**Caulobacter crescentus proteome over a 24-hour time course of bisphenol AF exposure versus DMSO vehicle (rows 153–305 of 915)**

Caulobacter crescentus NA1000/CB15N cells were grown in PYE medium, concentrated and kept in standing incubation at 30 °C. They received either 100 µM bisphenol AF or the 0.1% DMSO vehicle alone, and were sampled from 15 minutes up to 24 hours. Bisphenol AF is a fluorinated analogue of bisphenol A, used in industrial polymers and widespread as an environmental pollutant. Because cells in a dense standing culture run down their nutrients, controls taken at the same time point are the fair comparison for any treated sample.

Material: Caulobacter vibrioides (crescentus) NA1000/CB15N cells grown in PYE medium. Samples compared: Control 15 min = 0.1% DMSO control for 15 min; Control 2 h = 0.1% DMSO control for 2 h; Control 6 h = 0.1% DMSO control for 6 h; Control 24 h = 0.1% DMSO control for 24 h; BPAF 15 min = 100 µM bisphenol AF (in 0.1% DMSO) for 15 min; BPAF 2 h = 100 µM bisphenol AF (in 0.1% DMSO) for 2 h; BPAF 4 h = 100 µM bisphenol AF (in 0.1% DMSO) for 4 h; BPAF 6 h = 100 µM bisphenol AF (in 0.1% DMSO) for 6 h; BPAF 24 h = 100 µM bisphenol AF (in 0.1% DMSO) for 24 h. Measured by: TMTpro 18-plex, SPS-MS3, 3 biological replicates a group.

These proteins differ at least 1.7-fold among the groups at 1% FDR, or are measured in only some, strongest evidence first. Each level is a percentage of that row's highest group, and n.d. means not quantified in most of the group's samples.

| Gene | Name | Control 15 min | Control 2 h | Control 6 h | Control 24 h | BPAF 15 min | BPAF 2 h | BPAF 4 h | BPAF 6 h | BPAF 24 h |
| --- | --- | --- | --- | --- | --- | --- | --- | --- | --- | --- |
| CCNA_02728 | UrcA family protein | 25 | 25 | 35 | 100 | 22 | 23 | 24 | 26 | 25 |
| CCNA_02855 | PepSY peptidase propeptide domain protein | 27 | 30 | 37 | 100 | 32 | 23 | 27 | 21 | 53 |
| CCNA_03689 | Alanine dehydrogenase | 31 | 35 | 43 | 100 | 34 | 35 | 35 | 35 | 76 |
| ftsI | Probable peptidoglycan D,D-transpeptidase FtsI | 86 | 94 | 100 | 43 | 81 | 51 | 45 | 41 | 23 |
| CCNA_00993 | Long-chain-fatty-acid--CoA ligase | 21 | 27 | 32 | 73 | 22 | 22 | 28 | 29 | 100 |
| CCNA_01705 | 3-keto-disaccharide hydrolase domain-containing protein | 29 | 37 | 78 | 100 | 29 | 27 | 31 | 30 | 54 |
| chlI | Magnesium chelatase subunit ChlI-like ATPase | 22 | 20 | 21 | 100 | 20 | 25 | 24 | 22 | 53 |
| CCNA_03168 | Lipoprotein | 70 | 77 | 100 | 61 | 70 | 58 | 56 | 51 | 30 |
| mtgA | Biosynthetic peptidoglycan transglycosylase | 97 | 89 | 100 | 59 | 90 | 78 | 69 | 62 | 24 |
| CCNA_00977 | Transposase | 80 | 58 | 36 | 21 | 96 | 100 | 96 | 92 | 69 |
| CCNA_00601 | MoxR-like ATPase | 29 | 32 | 61 | 100 | 32 | 32 | 33 | 33 | 53 |
| CCNA_01909 | ABC transporter substrate-binding protein | 32 | 34 | 45 | 92 | 34 | 34 | 37 | 39 | 100 |
| CCNA_01702 | NAD-dependent oxidoreductase | 27 | 26 | 45 | 100 | 28 | 30 | 30 | 31 | 57 |
| CCNA_02940 | Methyl-accepting chemotaxis protein | 92 | 89 | 65 | 32 | 96 | 100 | 99 | 97 | 60 |
| ctaG | Cytochrome c oxidase assembly protein CtaG | 100 | 67 | 47 | 23 | 86 | 35 | 33 | 39 | 54 |
| CCNA_02652 | Cyclohexanone monooxygenase | 33 | 37 | 30 | 46 | 34 | 39 | 42 | 44 | 100 |
| CCNA_01021 | TonB-dependent receptor | 68 | 65 | 50 | 25 | 77 | 79 | 87 | 100 | 28 |
| fixK | Hypoxia transcriptional regulator FixK | 29 | 100 | 85 | 67 | 31 | 33 | 35 | 36 | 85 |
| CCNA_00604 | RDD family membrane protein | 27 | 27 | 57 | 100 | 29 | 28 | 30 | 31 | 50 |
| CCNA_03660 | Usg protein | 41 | 29 | 21 | 100 | 49 | 46 | 46 | 45 | 72 |
| CCNA_03672 | Superoxide dismutase | 29 | 30 | 47 | 100 | 44 | 36 | 34 | 36 | 88 |
| CCNA_03239 | Putrescine-binding periplasmic protein | 33 | 33 | 41 | 100 | 44 | 59 | 57 | 54 | 77 |
| metE | 5-methyltetrahydropteroyltriglutamate--homocysteine methyltransferase | 29 | 43 | 53 | 74 | 29 | 28 | 33 | 40 | 100 |
| CCNA_01701 | Xylose isomerase family protein | 25 | 33 | 58 | 100 | 29 | 28 | 29 | 30 | 54 |
| CCNA_02614 | Fumarylacetoacetase superfamily protein | 33 | 35 | 39 | 100 | 36 | 34 | 33 | 33 | 79 |
| CCNA_00928 | GntR family transcriptional regulator | 27 | 28 | 36 | 100 | 27 | 27 | 26 | 28 | 99 |
| CCNA_03415 | Aa3 type cytochrome c oxidase subunit IV-related protein | 26 | 26 | 27 | 22 | 90 | 91 | 88 | 100 | 60 |
| CCNA_03294 | Beta-lactamase family protein | 33 | 36 | 47 | 100 | 36 | 33 | 36 | 36 | 72 |
| CCNA_02579 | Cytochrome P450 | 32 | 37 | 48 | 100 | 36 | 34 | 36 | 35 | 84 |
| CCNA_00965 | DnaJ-family chaperone protein | 100 | 71 | 64 | 29 | 99 | 99 | 98 | 98 | 59 |
| CCNA_03444 | TonB-dependent receptor | 31 | 42 | 73 | 100 | 35 | 37 | 40 | 43 | 49 |
| crbA | D-alanyl-D-alanine serine-type carboxypeptidase CrbA | 100 | 96 | 97 | 55 | 80 | 48 | 41 | 40 | 34 |
| CCNA_03830 | Multidrug resistance protein A, efflux pump | 100 | 82 | 59 | 34 | 99 | 75 | 68 | 70 | 56 |
| CCNA_00602 | von Willebrand factor type A domain protein | 30 | 28 | 50 | 100 | 27 | 28 | 32 | 30 | 44 |
| CCNA_01592 | SN-glycerol-3-phosphate transport ATP-binding protein | 94 | 100 | 87 | 26 | 70 | 92 | 84 | 92 | 56 |
| flbY | Flagellar basal-body protein FlbY | 91 | 64 | 62 | 30 | 100 | 99 | 95 | 92 | 58 |
| nepR | Anti-sigma factor NepR | 23 | 25 | 49 | 100 | 40 | 18 | 15 | 18 | 67 |
| CCNA_00655 | Uncharacterized protein | 81 | 100 | 62 | 26 | 65 | 72 | 73 | 78 | 44 |
| CCNA_00162 | Beta-barrel porin type 2 | 60 | 86 | 56 | 22 | 74 | 89 | 100 | 94 | 25 |
| CCNA_01384 | Amidase family protein | 28 | 31 | 37 | 76 | 32 | 31 | 33 | 33 | 100 |
| pdeA | GGDEF/EAL phosphodiesterase PdeA | 100 | 77 | 66 | 30 | 94 | 88 | 87 | 87 | 69 |
| CCNA_03564 | PaaI-family thioesterase-like protein | 100 | 98 | 94 | 27 | 97 | 93 | 92 | 88 | 51 |
| hfq | RNA-binding protein Hfq | 54 | 72 | 48 | 19 | 92 | 100 | 95 | 98 | 31 |
| CCNA_00611 | Beta-lactamase | 100 | 91 | 84 | 53 | 86 | 73 | 69 | 66 | 29 |
| idhA | Myo-inositol 2-dehydrogenase IdhA | 35 | 39 | 46 | 100 | 35 | 35 | 39 | 44 | 100 |
| CCNA_01644 | Chemotaxis motB protein | 41 | 64 | 100 | 61 | 51 | 23 | 18 | 17 | 24 |
| CCNA_01122 | MA superfamily peptidase | 46 | 45 | 49 | 100 | 48 | 38 | 31 | 28 | 61 |
| CCNA_02207 | Curli production assembly/transport component csgg | 29 | 27 | 30 | 34 | 100 | 89 | 70 | 59 | 85 |
| purH | Bifunctional purine biosynthesis protein PurH | 33 | 43 | 91 | 100 | 37 | 38 | 43 | 46 | 83 |
| CCNA_00218 | DUF1353 domain-containing protein | 59 | 70 | 78 | 100 | 56 | 34 | 31 | 31 | 69 |
| CCNA_00734 | GumN superfamily protein | 70 | 64 | 69 | 100 | 69 | 45 | 34 | 27 | 48 |
| CCNA_01968 | Pentapeptide repeats containing protein | 98 | 74 | 63 | 31 | 100 | 93 | 86 | 82 | 72 |
| CCNA_00192 | Long-chain-fatty-acid--CoA ligase | 36 | 39 | 53 | 100 | 37 | 38 | 38 | 38 | 82 |
| CCNA_03666 | YnbE-like lipoprotein | 79 | 100 | 49 | 38 | 41 | 26 | 21 | 22 | 20 |
| ldtD | L,D-transpeptidase LdtD | 100 | 97 | 93 | 75 | 94 | 73 | 57 | 49 | 39 |
| CCNA_00221 | Uncharacterized protein | 99 | 98 | 100 | 71 | 78 | 69 | 63 | 58 | 32 |
| CCNA_00994 | Oxidoreductase, GMC family | 19 | 24 | 31 | 60 | 23 | 26 | 27 | 27 | 100 |
| CCNA_00615 | TonB-dependent receptor | 31 | 48 | 100 | 87 | 34 | 36 | 38 | 40 | 32 |
| nuoN | NADH-quinone oxidoreductase subunit N | 57 | 61 | 43 | 26 | 83 | 92 | 88 | 100 | 57 |
| cheU | CheU protein | 100 | 88 | 74 | 35 | 96 | 98 | 94 | 88 | 62 |
| CCNA_02792 | TonB-dependent outer membrane receptor | 97 | 93 | 100 | 65 | 87 | 81 | 79 | 73 | 37 |
| CCNA_02807 | Nickel-cobalt-cadmium resistance protein NccB | 79 | 100 | 86 | 36 | 65 | 53 | 41 | 35 | 31 |
| fabZ | 3-hydroxyacyl-[acyl-carrier-protein] dehydratase FabZ | 100 | 75 | 59 | 24 | 90 | 75 | 74 | 80 | 54 |
| CCNA_00614 | Short-chain fatty acids transporter | 33 | 38 | 74 | 100 | 35 | 32 | 33 | 33 | 59 |
| rsaFa | Type I secretion outer membrane protein RsaFa | 90 | 100 | 93 | 61 | 46 | 33 | 33 | 36 | 31 |
| CCNA_01334 | ABC2-family membrane transporter | 23 | 27 | 48 | 100 | 27 | 28 | 27 | 27 | 58 |
| CCNA_00282 | Conserved cell surface protein | 36 | 40 | 38 | 100 | 28 | 31 | 33 | 34 | 77 |
| CCNA_02232 | TonB-dependent receptor | 3 | 4 | 5 | 100 | 4 | 9 | 10 | 8 | 15 |
| CCNA_01830 | TonB-dependent receptor | 71 | 77 | 58 | 28 | 75 | 94 | 100 | 88 | 30 |
| CCNA_03532 | Conserved hypothetical membrane protein | 36 | 42 | 47 | 100 | 32 | 40 | 42 | 43 | 72 |
| CCNA_01034 | TonB-dependent outer membrane receptor | 93 | 98 | 89 | 43 | 88 | 100 | 97 | 98 | 34 |
| CCNA_00350 | DUF484 domain-containing protein | 95 | 100 | 87 | 34 | 100 | 98 | 98 | 94 | 54 |
| CCNA_01738 | TonB-dependent outer membrane receptor | 77 | 91 | 53 | 27 | 90 | 100 | 95 | 93 | 30 |
| CCNA_00375 | Uncharacterized protein | 88 | 78 | 45 | 26 | 71 | 91 | 96 | 100 | 45 |
| ftsB | FtsB-related septum formation initiator | 84 | 87 | 100 | 67 | 81 | 63 | 57 | 48 | 27 |
| CCNA_00263 | Uncharacterized protein | 36 | 38 | 41 | 100 | 39 | 37 | 37 | 37 | 63 |
| CCNA_03152 | Truncated hemoglobin | 100 | 85 | 63 | 38 | 100 | 89 | 83 | 81 | 55 |
| CCNA_01157 | Protoporphyrinogen oxidase | 100 | 99 | 82 | 38 | 95 | 95 | 90 | 90 | 65 |
| CCNA_02793 | Acylamino-acid-releasing enzyme | 100 | 78 | 84 | 63 | 92 | 89 | 83 | 80 | 36 |
| pssY | Polyisoprenylphosphate hexose-1-phosphotransferase pssY | 35 | 38 | 56 | 100 | 36 | 34 | 38 | 38 | 80 |
| kidO | Bifunctional regulator KidO | 100 | 97 | 78 | 35 | 94 | 95 | 95 | 95 | 68 |
| CCNA_01826 | Vitamin B12 receptor | 42 | 55 | 70 | 92 | 35 | 39 | 45 | 49 | 100 |
| CCNA_03249 | TonB-dependent receptor | 74 | 82 | 64 | 29 | 77 | 98 | 100 | 95 | 33 |
| ftsQ | Cell division protein FtsQ | 100 | 94 | 86 | 64 | 86 | 78 | 76 | 68 | 39 |
| CCNA_00358 | Delta 3,5-delta2,4-dienoyl-CoA isomerase | 38 | 39 | 49 | 100 | 41 | 38 | 40 | 39 | 78 |
| CCNA_03248 | TonB-dependent receptor | 68 | 79 | 66 | 30 | 81 | 96 | 100 | 96 | 37 |
| CCNA_00519 | Uncharacterized protein | 40 | 53 | 70 | 100 | 41 | 36 | 37 | 38 | 79 |
| CCNA_01178 | Oxidoreductase | 95 | 85 | 68 | 40 | 100 | 96 | 92 | 87 | 47 |
| CCNA_03695 | Aldehyde dehydrogenase | 39 | 33 | 28 | 100 | 40 | 40 | 40 | 39 | 44 |
| CCNA_00636 | Uncharacterized protein | 85 | 91 | 100 | 52 | 77 | 73 | 69 | 69 | 43 |
| CCNA_01498 | 3-hydroxy-3-methylglutaryl CoA synthase | 34 | 36 | 46 | 100 | 38 | 37 | 37 | 39 | 81 |
| CCNA_01863 | Outer membrane efflux protein | 77 | 43 | 42 | 24 | 100 | 66 | 68 | 70 | 35 |
| rutD | Putative carbamate hydrolase RutD | 30 | 28 | 31 | 100 | 33 | 35 | 35 | 33 | 70 |
| hpf | Ribosome hibernation promoting factor | 39 | 39 | 37 | 73 | 36 | 37 | 42 | 40 | 100 |
| CCNA_00817 | L-sorbosone dehydrogenase | 39 | 41 | 48 | 100 | 39 | 39 | 39 | 38 | 55 |
| CCNA_02312 | TraB superfamily protein | 40 | 40 | 35 | 100 | 35 | 36 | 38 | 38 | 91 |
| ldpD | M23 family peptidoglycan-specific endopeptidase LdpD | 100 | 54 | 48 | 21 | 71 | 57 | 57 | 56 | 23 |
| sdpA | Soluble lytic murein transglycosylase SdpA | 68 | 79 | 100 | 70 | 66 | 35 | 34 | 38 | 59 |
| CCNA_02724 | Aldo-keto reductase | 40 | 42 | 35 | 39 | 37 | 38 | 45 | 50 | 100 |
| CCNA_00126 | Glutathione S-transferase | 32 | 36 | 61 | 100 | 36 | 39 | 39 | 38 | 60 |
| sapA | Secreted protease sapA | 99 | 89 | 85 | 100 | 77 | 30 | 37 | 39 | 65 |
| hup | DNA-binding protein HU | 39 | 42 | 59 | 100 | 40 | 41 | 44 | 43 | 69 |
| CCNA_01077 | Penicillin acylase | 44 | 46 | 71 | 100 | 38 | 43 | 44 | 41 | 48 |
| CCNA_02485 | Aldehyde dehydrogenase | 33 | 34 | 46 | 100 | 38 | 37 | 35 | 39 | 75 |
| CCNA_01625 | Aminobenzoyl-glutamate utilization protein B | 63 | 68 | 89 | 100 | 57 | 62 | 61 | 62 | 36 |
| CCNA_03297 | Uncharacterized protein | 38 | 39 | 46 | 99 | 46 | 44 | 48 | 50 | 100 |
| CCNA_00546 | DUF4908 domain-containing protein | 100 | 89 | 80 | 36 | 94 | 74 | 63 | 57 | 38 |
| CCNA_02931 | FlgE-related flagellar hook protein | 32 | 58 | 100 | 85 | 22 | 20 | 25 | 28 | 39 |
| CCNA_00773 | Carboxypeptidase S | 47 | 51 | 67 | 100 | 45 | 50 | 52 | 49 | 41 |
| CCNA_00185 | TonB-dependent receptor | 95 | 80 | 69 | 38 | 97 | 100 | 96 | 92 | 46 |
| CCNA_00058 | DUF1131 domain-containing protein | 100 | 71 | 65 | 31 | 81 | 42 | 37 | 40 | 33 |
| CCNA_00360 | Alpha/beta hydrolase superfamily protein | 26 | 26 | 23 | 49 | 34 | 39 | 42 | 48 | 100 |
| CCNA_01927 | Enoyl-CoA hydratase | 42 | 43 | 49 | 100 | 50 | 43 | 40 | 38 | 71 |
| flmH | Acetyltransferase flmH | 99 | 80 | 45 | 28 | 89 | 100 | 98 | 87 | 63 |
| CCNA_02965 | Cell wall hydrolase family protein | 98 | 89 | 67 | 41 | 83 | 100 | 94 | 88 | 33 |
| CCNA_03675 | histidine kinase | 45 | 47 | 55 | 99 | 48 | 49 | 50 | 50 | 100 |
| CCNA_01727 | Methyl-accepting chemotaxis protein | 90 | 81 | 68 | 40 | 94 | 100 | 96 | 92 | 65 |
| flmF | FlmF | 89 | 84 | 71 | 36 | 100 | 99 | 98 | 94 | 73 |
| CCNA_00987 | Stress response protein CsbD | 41 | 44 | 43 | 100 | 36 | 37 | 40 | 39 | 84 |
| CCNA_03445 | Vacuolar membrane protease | 38 | 37 | 46 | 100 | 40 | 41 | 41 | 40 | 58 |
| CCNA_03863 | Uncharacterized protein | 83 | 83 | 68 | 35 | 95 | 100 | 91 | 93 | 80 |
| rbfA | Ribosome-binding factor A | 100 | 96 | 75 | 30 | 99 | 95 | 94 | 98 | 59 |
| CCNA_03363 | Conserved hypothetical membrane protein | 87 | 100 | 92 | 37 | 64 | 72 | 70 | 70 | 34 |
| CCNA_03579 | DUF883 domain-containing protein | 50 | 48 | 36 | 94 | 42 | 47 | 51 | 51 | 100 |
| CCNA_03143 | histidine kinase | 43 | 43 | 52 | 100 | 48 | 47 | 48 | 47 | 87 |
| CCNA_02741 | Porin | 87 | 100 | 69 | 34 | 61 | 52 | 55 | 58 | 25 |
| CCNA_01226 | LPS export ABC transporter periplasmic protein LptC | 95 | 98 | 100 | 69 | 92 | 74 | 59 | 53 | 40 |
| CCNA_03889 | Uncharacterized protein | 40 | 44 | 52 | 100 | 40 | 40 | 38 | 39 | 83 |
| CCNA_00079 | MerR-family transcriptional regulator | 38 | 41 | 64 | 82 | 46 | 45 | 47 | 46 | 100 |
| CCNA_02564 | Acyl-CoA dehydrogenase, short-chain specific | 40 | 42 | 55 | 88 | 45 | 48 | 48 | 47 | 100 |
| CCNA_03283 | TIM-barrel metal-dependent hydrolase | 73 | 76 | 100 | 66 | 76 | 72 | 65 | 63 | 39 |
| CCNA_01019 | Beta-glucosidase | 100 | 89 | 77 | 48 | 91 | 90 | 93 | 95 | 44 |
| CCNA_00665 | histidine kinase | 44 | 42 | 47 | 77 | 51 | 49 | 51 | 50 | 100 |
| CCNA_00613 | Cyanophycinase | 41 | 46 | 87 | 100 | 37 | 41 | 40 | 40 | 59 |
| CCNA_00748 | Ferrous iron transport protein A | 32 | 40 | 61 | 82 | 31 | 28 | 33 | 33 | 100 |
| hutH | Histidine ammonia-lyase | 50 | 50 | 42 | 30 | 68 | 100 | 83 | 78 | 38 |
| CCNA_01698 | Endo-1,3-1,4-beta glucanase-related protein | 50 | 61 | 77 | 100 | 42 | 45 | 46 | 49 | 63 |
| CCNA_02700 | Xanthine dehydrogenase accessory protein XdhC | 97 | 86 | 61 | 43 | 94 | 100 | 90 | 88 | 58 |
| miaB | tRNA-2-methylthio-N(6)-dimethylallyladenosine synthase | 100 | 95 | 83 | 45 | 97 | 95 | 94 | 95 | 66 |
| CCNA_02852 | Uncharacterized protein | 100 | 88 | 75 | 40 | 95 | 98 | 98 | 96 | 61 |
| CCNA_02205 | Nickel/cobalt transporter regulator | 48 | 43 | 42 | 100 | 48 | 43 | 40 | 39 | 54 |
| CCNA_03832 | TetR-family transcriptional regulator | 64 | 62 | 50 | 39 | 57 | 68 | 75 | 83 | 100 |
| hfsJ | WecG/TagA-family glycosyltransferase HfsJ | 34 | 47 | 62 | 83 | 35 | 35 | 38 | 42 | 100 |
| CCNA_00945 | Chemotaxis protein MotD | 85 | 85 | 100 | 37 | 92 | 91 | 85 | 86 | 63 |
| CCNA_01277 | FAD-linked oxidoreductase | 46 | 47 | 60 | 100 | 49 | 48 | 48 | 47 | 63 |
| rcdA | Regulator of CtrA degradation RcdA | 96 | 99 | 94 | 17 | 100 | 91 | 96 | 95 | 52 |
| CCNA_00216 | Hot dog superfamily protein | 44 | 47 | 49 | 100 | 46 | 43 | 40 | 39 | 76 |
| flgC | Flagellar basal-body rod protein FlgC | 98 | 84 | 75 | 32 | 100 | 90 | 94 | 95 | 54 |
| CCNA_02402 | Methyl-accepting chemotaxis protein | 95 | 86 | 72 | 42 | 94 | 98 | 100 | 97 | 56 |
| CCNA_00023 | Periplasmic protein | 59 | 64 | 66 | 100 | 44 | 49 | 49 | 48 | 66 |
| CCNA_01287 | Epoxide hydrolase | 44 | 44 | 54 | 100 | 44 | 43 | 41 | 43 | 87 |
| CCNA_03011 | Outer membrane lipoprotein Blc | 45 | 48 | 50 | 97 | 46 | 49 | 52 | 49 | 100 |
| purE | N5-carboxyaminoimidazole ribonucleotide mutase | 31 | 44 | 28 | 47 | 60 | 100 | 87 | 80 | 41 |